Plasma fatty acids and anionic metabolites during 72-hour glucagon or saline infusion in adults with overweight or obesity

This trial gave healthy adults with overweight or obesity a continuous 72-hour intravenous infusion of saline or glucagon at one of two doses (12.5 or 25 ng/kg/min), ramped over the first 4 hours. Plasma was drawn before the infusion and at 4 and 71 hours. All draws except the 4-hour one followed an overnight fast. Glucagon raises hepatic glucose output and also stimulates insulin secretion.

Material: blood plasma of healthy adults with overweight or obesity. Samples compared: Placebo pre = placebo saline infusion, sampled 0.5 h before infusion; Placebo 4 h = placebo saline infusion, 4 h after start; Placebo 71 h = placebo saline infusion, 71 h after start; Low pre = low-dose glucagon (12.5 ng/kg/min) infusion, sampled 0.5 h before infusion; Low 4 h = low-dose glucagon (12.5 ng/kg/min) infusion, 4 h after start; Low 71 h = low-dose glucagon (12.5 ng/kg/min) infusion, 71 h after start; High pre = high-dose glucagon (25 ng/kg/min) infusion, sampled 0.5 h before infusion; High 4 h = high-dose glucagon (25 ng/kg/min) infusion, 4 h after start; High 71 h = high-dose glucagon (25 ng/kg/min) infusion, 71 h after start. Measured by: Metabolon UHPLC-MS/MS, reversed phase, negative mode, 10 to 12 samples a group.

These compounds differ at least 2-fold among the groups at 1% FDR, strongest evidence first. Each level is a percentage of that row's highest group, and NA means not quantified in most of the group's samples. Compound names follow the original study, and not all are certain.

Metabolite	Placebo pre	Placebo 4 h	Placebo 71 h	Low pre	Low 4 h	Low 71 h	High pre	High 4 h	High 71 h
FA 18:3	91	100	52	95	21	58	79	9	64
FA 12:1 (tentative)	92	100	63	67	20	68	68	12	66
FA 14:1	91	91	47	100	21	78	85	9	53
Oleic acid or Vaccenic acid	92	100	63	94	34	72	87	12	81
Palmitoleic acid	79	100	33	87	16	65	77	7	47
FA 16:2	73	100	62	90	21	66	62	10	48
Linoleic acid	90	100	57	84	29	55	78	13	70
FA 17:1	92	100	47	99	25	58	80	11	64
FA 19:1	81	100	55	95	28	74	82	13	78
FA 14:2 (tentative)	98	93	63	100	30	82	84	15	69
FA 20:1	79	100	49	86	27	73	78	14	72
Myristic acid	96	98	53	100	29	66	94	18	67
FA 12:2 (tentative)	81	100	71	72	33	79	87	21	71
FA 12:1	86	96	54	100	34	83	89	20	64
FA 10:1	85	100	82	75	31	75	74	19	66
FA 20:2	77	100	55	89	35	73	84	20	74
FA 12:0	95	99	60	93	35	78	100	26	64
Palmitic acid	90	100	67	95	40	75	91	28	81
3-Hydroxydecanoic acid	80	100	76	84	32	82	77	30	80
FA 17:0	93	100	69	99	38	76	88	27	80
9-Hydroxystearic acid	93	91	61	100	30	68	74	14	55
Stearidonic acid	100	91	54	98	23	65	85	9	47
FA 10:1 (tentative)	84	91	71	100	57	82	71	33	66
FA 12:1;DC (tentative)	59	100	48	56	21	60	58	20	50
Methyl glucopyranoside	75	76	72	100	68	39	65	38	13
gamma-Glutamylleucine	95	95	100	95	52	62	97	46	35
3-Hydroxyoctanoic acid	85	100	71	71	37	83	76	30	75
Phenylalanyltryptophan	94	100	78	77	63	47	79	58	38
Kynurenic acid	93	57	89	77	40	99	77	36	100
3-Hydroxyhexanoic acid	79	98	67	75	42	88	69	32	100
FA 19:0	74	95	77	100	47	80	86	32	91
2-Hydroxydecanoic acid	100	96	93	76	45	73	91	34	71
FA 22:2	81	100	68	90	48	67	78	32	75
Glycocholenic acid sulfate (tentative)	50	56	52	82	100	55	48	86	26
FA 11:1	72	100	65	76	58	61	64	33	62
Glycodeoxycholic acid	95	76	100	57	12	43	75	11	37
Tridecenedioic acid (tentative)	66	100	55	65	58	69	56	32	56
FA 22:4	83	100	65	84	42	52	73	30	66
13-HODE or 9-HODE	100	82	62	95	38	62	87	25	84
Deoxycholic acid glucuronide	47	44	65	100	99	82	44	40	12
FA 22:5	91	100	63	98	50	57	95	31	76
3-Hydroxyoleic acid (tentative)	74	100	69	93	34	69	79	38	69
Glycerol	77	79	47	100	40	61	69	28	53
Deoxycholic acid	92	61	100	61	28	44	69	22	24
Ursodeoxycholic acid	68	37	100	58	14	42	61	5	16
Cortisol	69	34	81	81	52	83	65	100	92
Tetradecadienedioic acid (tentative)	62	100	53	41	23	75	65	16	51
FA 22:3	82	100	48	92	55	60	87	26	66
Taurodeoxycholic acid	94	69	100	48	10	59	63	10	45
Glycochenodeoxycholic acid	67	100	67	71	18	52	75	14	62
Octadecadienedioic acid (tentative)	49	53	100	51	38	81	42	27	40
4-Hydroxyhippuric acid	57	35	100	56	30	47	62	26	49
Pyroglutamic acid	94	91	96	96	82	66	100	87	48
Catechol sulfate	89	47	82	81	42	48	100	51	47
N-Palmitoylserine	30	30	55	32	88	30	44	100	31
Hippuric acid	80	51	69	79	32	79	100	31	49
Guaiacol sulfate	100	61	91	84	43	50	92	46	36
EPA	100	92	56	94	49	47	82	31	59
trans-2-Hexenoylglycine	60	100	39	40	26	76	27	26	68
Glycolithocholic acid sulfate (tentative)	80	91	65	87	83	61	100	54	23
N-Acetyl-2-aminooctanoic acid (tentative)	99	80	100	60	50	32	79	62	46
DHA	77	100	63	86	39	49	78	34	66
Taurochenodeoxycholic acid	59	100	61	55	15	45	79	17	72
2,6-Dihydroxybenzoic acid	89	67	100	87	59	59	60	36	38
4-Allylphenol sulfate	99	86	58	96	100	52	90	76	31
4-Methoxyphenol sulfate	100	59	75	91	55	36	88	53	39
Linoleoyl ethanolamide	81	74	59	100	45	66	81	32	72
Deoxycholic acid sulfate (tentative)	61	67	72	100	62	69	81	42	17
Glycochenodeoxycholic acid glucuronide	83	80	100	100	77	81	66	47	21
Pregnenolone sulfate	39	31	41	41	78	29	39	100	25
6-Bromotryptophan	85	82	90	90	96	57	98	100	49
Glycomuricholic acid	60	35	100	68	32	90	64	33	35
3-Hydroxybutyrylglycine	82	100	78	49	46	100	46	45	67
delta-CEHC	63	48	75	100	49	78	100	52	65
Taurocholenate sulfate (tentative)	53	54	50	60	100	42	56	94	42
3-Hydroxyisovaleric acid	62	47	62	82	59	93	67	44	100
6-Oxopiperidine-2-carboxylic acid	66	66	63	70	60	50	77	100	54
2-Hydroxyphytanic acid (tentative)	89	92	69	92	56	45	100	76	64
Indoleacetic acid	64	47	74	93	61	89	100	59	82

Free fatty acids such as palmitoleic, oleic/vaccenic, linoleic and myristic acid are sharply lower at 4 hours in both glucagon arms, most at the high dose, than in the placebo 4-hour group.